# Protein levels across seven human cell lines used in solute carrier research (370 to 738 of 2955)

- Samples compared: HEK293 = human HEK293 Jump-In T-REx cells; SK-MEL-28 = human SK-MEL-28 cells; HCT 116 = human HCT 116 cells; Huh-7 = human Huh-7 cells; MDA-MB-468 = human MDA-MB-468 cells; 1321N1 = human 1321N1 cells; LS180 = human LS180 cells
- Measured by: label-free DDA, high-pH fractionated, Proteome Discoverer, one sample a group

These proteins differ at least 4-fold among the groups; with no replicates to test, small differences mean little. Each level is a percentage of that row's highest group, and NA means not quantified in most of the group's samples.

symbol,protein id,HEK293,SK-MEL-28,HCT 116,Huh-7,MDA-MB-468,1321N1,LS180
ETHE1,O95571,5,28,23,13,70,22,100
TRPV2,Q9Y5S1,<1,100,2,<1,2,<1,<1
GPD2,P43304,45,75,74,43,53,15,100
CHMP4B,Q9H444,26,72,25,42,100,51,47
RELL1,Q8IUW5,3,4,2,4,1,100,1
CYP27A1,Q02318,<1,31,1,100,21,<1,<1
PPFIBP1,Q86W92,10,100,32,31,20,61,23
CCNT1,O60563,14,100,19,7,8,29,11
FKBP1A,P62942,26,100,25,44,36,16,28
ICAM1,P05362,<1,100,6,72,48,2,10
UPP1,Q16831,2,100,7,6,33,2,3
RPS6KA1,Q15418,27,16,22,21,47,29,100
PIR,O00625,15,100,26,35,11,9,9
LUZP1,Q86V48,22,57,31,28,52,100,29
EHD2,Q9NZN4,1,4,18,3,3,100,4
EPHA2,P29317,21,4,85,100,9,52,50
AKR1C2,P52895,2,<1,<1,2,100,<1,7
SLC25A1,P53007,94,29,32,100,24,25,61
LBR,Q14739,68,6,37,43,29,22,100
DNAJC9,Q8WXX5,42,20,40,36,48,100,22
HTATIP2,Q9BUP3,64,100,14,16,26,7,23
MLPH,Q9BV36,2,100,3,2,6,12,4
BAZ1A,Q9NRL2,84,12,36,100,17,27,21
PYGL,P06737,97,79,100,81,6,51,8
TOP2A,P11388,63,26,92,100,49,63,15
IFI16,Q16666,2,100,4,2,3,59,8
PGM3,O95394,33,41,26,100,12,20,30
TACSTD2,P09758,2,<1,2,1,100,<1,<1
DIS3,Q9Y2L1,61,19,82,60,32,41,100
ELP1,O95163,70,26,54,100,22,50,45
INPP5J,Q15735,25,35,100,54,27,16,17
MRM3,Q9HC36,16,6,13,17,4,100,15
SH3KBP1,Q96B97,8,68,30,24,9,100,19
RRM2,P31350,33,31,100,48,39,72,22
PDP1,Q9P0J1,17,15,100,6,14,23,17
NAGK,Q9UJ70,21,91,10,45,58,100,23
ATP6V1B2,P21281,32,100,26,62,26,20,29
CRYBG1,Q9Y4K1,17,9,13,9,80,97,100
KIF4A,O95239,40,22,53,40,47,100,21
ADK,P55263,69,12,33,20,100,28,40
AGFG1,P52594,70,34,25,60,21,100,49
ISYNA1,Q9NPH2,81,32,99,10,100,2,18
NNT,Q13423,100,81,6,47,74,39,100
STX7,O15400,28,100,9,30,28,20,24
LIN28B,Q6ZN17,9,2,2,100,<1,2,<1
GATAD2B,Q8WXI9,26,14,20,32,36,100,18
NIPSNAP2,O75323,36,25,17,14,100,7,63
RCN3,Q96D15,1,100,<1,<1,3,18,<1
QDPR,P09417,9,100,23,81,11,22,30
A1CF,Q9NQ94,<1,<1,<1,100,3,3,2
S100A16,Q96FQ6,1,5,33,7,76,29,100
SWAP70,Q9UH65,20,100,30,25,45,52,28
NCAPH,Q15003,62,40,50,33,30,100,23
DECR1,Q16698,5,68,31,48,54,31,100
MAGED2,Q9UNF1,16,100,10,19,19,17,7
HECTD1,Q9ULT8,87,24,99,80,22,100,17
BOP1,Q14137,59,88,100,45,14,63,44
PMEL,P40967,<1,100,1,1,3,<1,<1
BCCIP,Q9P287,43,29,100,27,16,36,26
VAPB,O95292,23,100,22,45,35,18,24
SLC1A4,P43007,4,100,14,15,12,7,12
RAPH1,Q70E73,6,100,9,10,31,16,9
LAMP2,P13473,24,100,13,42,19,20,23
GRWD1,Q9BQ67,27,36,35,39,23,100,29
TOP2B,Q02880,18,29,23,33,35,33,100
NAA10,P41227,47,100,55,36,59,46,22
CD59,P13987,7,38,12,20,100,22,18
DHCR7,Q9UBM7,22,19,12,100,66,4,34
CENPF,P49454,45,38,64,41,37,100,23
PALLD,Q8WX93,37,22,100,43,38,95,17
DEPDC7,Q96QD5,1,<1,<1,100,<1,<1,<1
RAVER1,Q8IY67,49,15,47,35,100,51,42
LPP,Q93052,25,65,17,100,38,37,41
HSD17B11,Q8NBQ5,9,16,14,100,2,5,34
IQGAP2,Q13576,29,17,11,100,2,7,49
TM9SF2,Q99805,21,53,31,49,100,42,44
NUP50,Q9UKX7,30,100,46,56,23,85,37
INF2,Q27J81,29,9,22,26,85,100,62
ACAA1,P09110,12,52,19,100,34,27,69
PDXK,O00764,21,31,22,32,82,34,100
P3H1,Q32P28,32,100,13,33,17,75,12
BZW2,Q9Y6E2,20,51,62,41,100,46,38
SUGP2,Q8IX01,49,32,24,100,36,47,36
TRIP11,Q15643,32,100,22,20,53,42,29
GGCT,O75223,21,33,26,19,100,14,43
MVD,P53602,16,6,18,100,40,9,18
GATM,P50440,<1,<1,5,100,1,<1,4
MCMBP,Q9BTE3,84,23,100,27,36,54,22
PADI2,Q9Y2J8,<1,2,<1,1,100,<1,3
TXNRD2,Q9NNW7,25,16,8,36,24,100,13
IRGQ,Q8WZA9,52,42,13,100,28,29,15
MUC6,Q6W4X9,<1,1,2,2,<1,<1,100
TPD52,P55327,23,96,73,35,91,7,100
ACTA2,P62736,4,11,9,14,100,12,2
SIRPA,P78324,2,100,4,12,<1,8,<1
BANF1,O75531,10,15,60,41,100,69,31
LAD1,O00515,3,3,42,29,70,2,100
STOM,P27105,15,100,6,88,18,20,4
SUMF2,Q8NBJ7,14,34,16,23,100,16,26
INO80C,Q6PI98,100,3,3,1,2,2,4
C21orf33,A0A0B4J2D5,95,73,43,26,100,22,43
ELAC2,Q9BQ52,81,60,100,57,35,23,50
ACY1,Q03154,10,17,10,50,22,28,100
CYP51A1,Q16850,49,13,19,100,20,8,16
ANP32E,Q9BTT0,57,21,48,24,49,100,21
PANK4,Q9NVE7,22,100,39,20,22,39,21
OXCT1,P55809,56,73,42,25,100,27,96
ACSL5,Q9ULC5,2,1,87,3,2,8,100
PPT1,P50897,26,100,16,10,84,20,25
CDK2,P24941,34,87,40,29,16,100,13
MAGEB2,O15479,2,<1,100,8,<1,<1,<1
ITPR3,Q14573,33,64,75,23,52,40,100
NAPA,P54920,20,97,14,99,100,48,52
DDAH1,O94760,40,5,22,27,49,27,100
CYB5R2,Q6BCY4,<1,<1,5,9,5,100,2
PIN1,Q13526,67,23,27,38,100,12,28
LRPAP1,P30533,31,93,39,100,24,34,18
ATP2B1,P20020,31,11,15,100,17,24,37
LAMB1,P07942,60,21,21,100,21,78,24
PON2,Q15165,18,84,31,100,12,55,51
BLMH,Q13867,62,27,39,100,15,25,32
UCHL3,P15374,35,35,38,100,45,24,50
ACTR1A,P61163,78,37,37,75,29,100,22
ANK3,Q12955,24,5,24,8,100,5,39
KIF11,P52732,100,19,70,46,42,51,35
STRN3,Q13033,25,21,37,100,13,21,20
GNE,Q9Y223,25,37,14,36,100,38,20
CPD,O75976,54,43,38,100,22,25,25
ATP6V1C1,P21283,11,100,41,55,67,26,19
SLC44A2,Q8IWA5,1,4,8,10,100,6,9
ABHD11,Q8NFV4,9,6,23,12,37,18,100
TST,Q16762,41,15,12,36,61,24,100
CPT1A,P50416,10,16,77,2,59,19,100
HELLS,Q9NRZ9,100,14,63,37,33,50,28
DPYSL5,Q9BPU6,100,20,11,5,1,5,2
PLS1,Q14651,46,7,42,19,48,19,100
NRDC,O43847,54,42,55,53,100,97,17
ACSL1,P33121,40,100,12,30,70,16,47
SNRPD1,P62314,68,23,52,36,31,100,66
CCDC86,Q9H6F5,41,24,61,100,21,29,35
EIF4A2,Q14240,41,90,53,100,48,24,80
SUCLG1,P53597,55,50,36,47,36,24,100
FAT1,Q14517,19,17,100,31,27,28,92
ARFGEF2,Q9Y6D5,13,100,11,30,31,39,46
UBL5,Q9BZL1,20,17,15,25,100,21,8
SRPK1,Q96SB4,47,14,45,18,30,20,100
UAP1,Q16222,45,26,31,25,26,100,14
ANKS1A,Q92625,15,100,18,14,30,12,15
STUB1,Q9UNE7,100,48,33,17,22,40,52
MLANA,Q16655,2,100,5,<1,2,3,3
TBC1D2,Q9BYX2,4,4,12,2,23,100,16
DDX20,Q9UHI6,100,26,37,26,24,44,23
ADAM19,Q9H013,<1,<1,100,1,<1,<1,<1
S100A13,Q99584,16,54,29,34,100,35,24
EPS8,Q12929,32,100,64,70,22,59,54
UBE2L3,P68036,32,100,55,38,97,23,73
CASP1,P29466,2,100,3,3,32,9,11
GNG12,Q9UBI6,19,100,13,11,53,34,21
EIF2AK2,P19525,68,68,46,15,59,100,54
KIN,O60870,81,8,100,29,48,10,50
PTK7,Q13308,45,33,55,8,100,8,20
SHMT1,P34896,35,28,34,33,24,14,100
YBX3,P16989,79,31,100,38,25,24,36
GIPC1,O14908,64,100,51,51,66,93,24
PXN,P49023,17,100,62,20,28,34,63
IVD,P26440,28,36,21,23,20,18,100
CAV1,Q03135,16,28,74,4,15,100,1
CASK,O14936,57,20,22,38,26,29,100
ACOX1,Q15067,29,27,23,40,100,29,50
NT5DC1,Q5TFE4,55,62,55,64,100,23,49
GYG1,P46976,27,100,21,53,33,44,24
SHTN1,A0MZ66,99,51,100,54,51,15,78
ARID3A,Q99856,6,2,2,100,<1,2,1
IMPA1,P29218,16,82,100,54,19,33,43
BAIAP2,Q9UQB8,21,20,100,27,49,47,29
MCCC2,Q9HCC0,76,100,26,90,49,14,91
PDIA5,Q14554,16,100,30,65,49,10,55
NFKBIB,Q15653,6,4,100,3,16,10,6
ECI1,P42126,26,11,60,97,58,34,100
VDAC3,Q9Y277,57,48,72,81,65,19,100
MYO5A,Q9Y4I1,26,100,20,11,14,24,7
SEC63,Q9UGP8,36,57,21,83,97,100,47
RPLP1,P05386,24,16,100,58,59,37,32
ERCC6L,Q2NKX8,31,13,38,17,20,100,21
CSRP2,Q16527,43,5,9,100,2,19,<1
GLA,P06280,100,47,9,5,23,2,20
BLVRA,P53004,100,49,32,21,67,47,25
QPRT,Q15274,2,65,<1,100,45,2,25
MED12,Q93074,15,53,100,17,19,19,12
ADD1,P35611,57,37,22,100,21,90,70
GALNT2,Q10471,28,100,18,48,35,39,25
PNPO,Q9NVS9,33,40,47,17,26,31,100
ABCD3,P28288,40,35,48,79,85,21,100
KYNU,Q16719,12,4,2,5,100,21,2
SEC24D,O94855,19,40,26,100,42,28,42
PTMS,P20962,4,9,10,100,14,35,26
TRIM29,Q14134,3,2,3,4,100,1,1
SUCLA2,Q9P2R7,43,44,27,34,31,24,100
UHRF1,Q96T88,95,23,100,45,31,88,57
PSMD5,Q16401,15,100,91,83,60,4,82
HIBCH,Q6NVY1,44,60,36,44,55,21,100
CKMT1A,P12532,91,15,57,18,79,9,100
CARHSP1,Q9Y2V2,13,88,9,16,29,100,21
MYO9B,Q13459,17,100,30,36,40,46,31
SNCA,P37840,6,100,<1,<1,<1,<1,1
TK1,P04183,30,15,100,45,48,42,14
NAPG,Q99747,32,32,17,48,100,43,21
COL6A1,P12109,4,3,8,2,<1,100,1
TNS3,Q68CZ2,4,17,9,100,31,6,17
HLCS,P50747,23,26,100,9,16,11,14
MICAL1,Q8TDZ2,4,100,7,13,15,12,5
SUSD2,Q9UGT4,1,<1,4,4,100,<1,1
SLC27A3,Q5K4L6,4,100,3,3,14,3,7
SYNM,O15061,12,100,7,7,5,14,6
KIF15,Q9NS87,33,34,34,44,25,100,43
ANLN,Q9NQW6,39,35,73,57,89,100,20
WASHC5,Q12768,100,24,14,24,23,25,24
ITGA2,P17301,17,23,45,46,17,21,100
SPARC,P09486,<1,100,11,7,<1,12,<1
USP11,P51784,39,19,39,32,58,100,7
GPA33,Q99795,<1,<1,<1,<1,<1,<1,100
TRAPPC1,Q9Y5R8,5,4,22,100,6,3,3
APLP2,Q06481,14,9,11,100,27,15,17
SMTN,P53814,5,17,27,100,11,31,13
LSM14A,Q8ND56,100,30,36,32,48,22,30
HM13,Q8TCT9,21,65,27,65,100,28,39
FAH,P16930,24,100,7,39,32,20,38
BAG2,O95816,83,29,100,54,59,2,86
PTGR1,Q14914,7,57,13,100,40,7,59
DCTPP1,Q9H773,55,44,100,28,17,86,19
DSG2,Q14126,45,22,86,25,38,7,100
CDK4,P11802,100,38,32,29,21,35,10
TMX2,Q9Y320,7,18,14,100,26,21,21
TRIM72,Q6ZMU5,<1,2,100,1,10,2,8
HELZ,P42694,24,17,14,13,8,100,12
ARL3,P36405,34,24,37,100,36,43,17
PLK1,P53350,24,11,60,24,18,100,14
H1-1,Q02539,2,38,<1,100,52,3,1
TEX10,Q9NXF1,43,27,20,31,100,39,24
NUTF2,P61970,36,37,41,100,21,35,56
TRMT11,Q7Z4G4,8,10,100,3,6,4,13
SLC25A13,Q9UJS0,62,69,14,100,60,50,62
TXLNG,Q9NUQ3,70,17,31,27,20,100,15
ATP6V1E1,P36543,27,100,19,46,60,29,28
FERMT2,Q96AC1,53,25,33,100,50,82,6
ERAP1,Q9NZ08,13,76,10,53,100,27,16
TANC1,Q9C0D5,30,47,30,36,97,100,18
EPS8L2,Q9H6S3,7,11,41,53,95,31,100
PLAA,Q9Y263,57,54,58,67,64,21,100
PDCD4,Q53EL6,100,30,10,12,54,28,85
EFHD2,Q96C19,32,75,28,17,30,100,61
THOC6,Q86W42,21,20,21,100,23,73,22
YTHDC2,Q9H6S0,100,38,24,19,50,28,59
CHD3,Q12873,14,17,44,7,100,23,30
CWC27,Q6UX04,21,10,23,100,6,16,9
BUD23,O43709,43,8,19,7,8,18,100
GPC3,P51654,2,<1,1,100,2,2,3
GGH,Q92820,23,100,23,33,24,6,91
TBCD,Q9BTW9,100,85,58,15,71,82,73
WASL,O00401,25,19,100,27,32,25,21
STXBP1,P61764,35,100,39,24,25,27,21
PEG10,Q86TG7,86,43,12,100,67,3,2
GCLC,P48506,24,26,50,30,55,17,100
STT3B,Q8TCJ2,15,38,42,69,40,37,100
KDM2A,Q9Y2K7,15,12,32,100,44,29,22
DDAH2,O95865,7,11,12,53,100,42,16
MAP7D1,Q3KQU3,37,100,19,42,18,41,8
EDRF1,Q3B7T1,29,100,22,11,4,11,5
CNBP,P62633,18,54,43,24,100,20,85
H1-10,Q92522,58,30,78,20,26,34,100
DTX3L,Q8TDB6,10,100,7,14,31,12,25
ZPR1,O75312,29,27,47,35,57,100,16
FLOT1,O75955,69,45,16,100,55,73,52
CMBL,Q96DG6,45,33,39,11,4,17,100
P4HA1,P13674,62,100,41,81,14,71,45
ZNF579,Q8NAF0,7,4,8,100,13,7,23
CBL,P22681,40,16,25,66,39,100,10
GNPNAT1,Q96EK6,40,18,25,30,27,100,85
SLC2A1,P11166,16,18,100,28,60,38,14
ECE1,P42892,16,33,51,76,15,100,15
VASP,P50552,8,63,59,100,69,40,87
RPL22L1,Q6P5R6,<1,2,100,9,7,<1,66
ANPEP,P15144,3,5,9,100,96,16,2
ATP5MG,O75964,94,64,78,89,81,22,100
TPD52L1,Q16890,15,11,6,2,100,1,27
MYO1E,Q12965,22,100,33,61,26,30,69
FDXR,P22570,28,31,100,11,56,26,88
PAPSS2,O95340,94,20,17,63,35,16,100
AK1,P00568,56,34,24,29,57,61,100
TCF25,Q9BQ70,22,19,100,17,13,11,17
PLEKHA7,Q6IQ23,11,11,4,11,100,8,25
EPB41,P11171,100,24,18,11,19,29,35
EXOSC7,Q15024,29,23,30,24,22,100,24
CRTAP,O75718,79,92,17,37,15,100,10
CTSZ,Q9UBR2,17,100,21,6,12,3,22
COL1A1,P02452,2,4,6,5,1,100,<1
TELO2,Q9Y4R8,32,36,64,29,18,100,21
PPIF,P30405,50,32,100,17,26,13,69
NOL8,Q76FK4,34,20,94,17,21,100,34
SLC25A6,P12236,24,100,68,43,35,46,31
RBM6,P78332,24,36,25,24,20,100,17
RBM3,P98179,48,12,100,54,3,36,24
GPT2,Q8TD30,8,7,13,38,100,16,50
CARMIL1,Q5VZK9,34,53,33,13,100,33,66
ITPR2,Q14571,26,35,12,54,29,18,100
CCDC50,Q8IVM0,20,100,13,36,11,18,21
PTPRF,P10586,35,16,35,100,59,41,31
RAB27A,P51159,9,100,3,13,10,14,6
GLUL,P15104,32,5,30,100,28,10,34
RPA2,P15927,98,87,100,45,24,63,43
PIAS2,O75928,6,34,4,3,4,100,3
TMF1,P82094,36,100,21,28,34,32,31
LPXN,O60711,6,100,3,8,<1,9,<1
GFUS,Q13630,13,13,41,55,42,20,100
KIFBP,Q96EK5,100,25,45,16,45,21,36
MYORG,Q6NSJ0,2,1,2,8,8,6,100
CYB5A,P00167,89,16,9,100,54,<1,73
GNS,P15586,49,100,24,50,31,25,27
HEXA,P06865,17,100,13,21,24,20,50
NUCB2,P80303,42,100,35,41,23,53,58
PALM2AKAP2,Q9Y2D5,23,37,24,91,36,100,16
TMED5,Q9Y3A6,28,8,7,47,100,14,23
FAM3C,Q92520,41,70,100,45,24,38,19
AKR1B10,O60218,7,1,4,24,46,6,100
RDX,P35241,100,86,90,94,66,74,4
FKBP5,Q13451,82,19,100,39,85,52,63
TNC,P24821,2,100,7,7,8,24,4
PTEN,P60484,5,<1,2,2,100,<1,4
CD9,P21926,13,45,18,19,87,35,100
TBCE,Q15813,100,38,46,74,40,57,20
LAMC1,P11047,54,36,29,80,16,100,15
KLHL7,Q8IXQ5,4,8,4,9,11,100,8
EIF4G3,O43432,100,96,29,42,9,53,21
CC2D1B,Q5T0F9,33,31,42,15,39,100,11
UBE2V1,Q13404,30,44,43,73,16,100,26
CLNS1A,P54105,53,9,78,35,21,100,7
CEACAM5,P06731,<1,<1,<1,<1,<1,NA,100
CDC27,P30260,36,34,37,19,100,47,20
KIF21A,Q7Z4S6,32,20,36,100,20,8,41
CD63,P08962,6,100,6,54,12,4,18
TLN2,Q9Y4G6,14,20,15,68,28,100,58
CYB5R1,Q9UHQ9,38,100,13,36,88,26,12
PTBP3,O95758,100,11,17,27,32,11,82
ALDH16A1,Q8IZ83,23,30,19,38,100,26,62
KIAA1217,Q5T5P2,21,15,9,33,100,35,39
STEAP4,Q687X5,<1,<1,<1,2,100,2,5
COL6A2,P12110,4,2,6,5,6,100,<1
CBR3,O75828,25,100,4,5,56,28,6
SPECC1L,Q69YQ0,30,100,31,60,36,62,24
DHPS,P49366,13,34,31,19,14,100,9
ATP6V1H,Q9UI12,28,100,22,42,31,21,36
GCDH,Q92947,24,23,15,37,100,35,78
RNASEH2A,O75792,29,19,19,12,100,46,17
GBA1,P04062,22,100,28,40,16,30,20
KIF20A,O95235,30,22,74,29,46,100,11
MYO5B,Q9ULV0,34,29,12,9,24,12,100
ALDH4A1,P30038,52,35,18,100,93,19,67
AK3,Q9UIJ7,41,42,49,100,11,33,96
HERC4,Q5GLZ8,37,24,33,22,87,100,23
CYB5B,O43169,25,57,100,95,73,30,84
PAGE5,Q96GU1,2,6,5,2,<1,100,<1
PML,P29590,32,100,25,22,42,40,34
DUT,P33316,100,55,74,22,52,100,50
CZIB,Q9NWV4,25,25,33,38,30,100,22
MME,P08473,18,71,5,14,28,6,100
EPS8L3,Q8TE67,3,8,5,15,6,2,100
NADK2,Q4G0N4,30,13,19,100,22,15,42
ACSS2,Q9NR19,14,22,9,100,73,9,32
PATL1,Q86TB9,34,22,17,100,43,37,43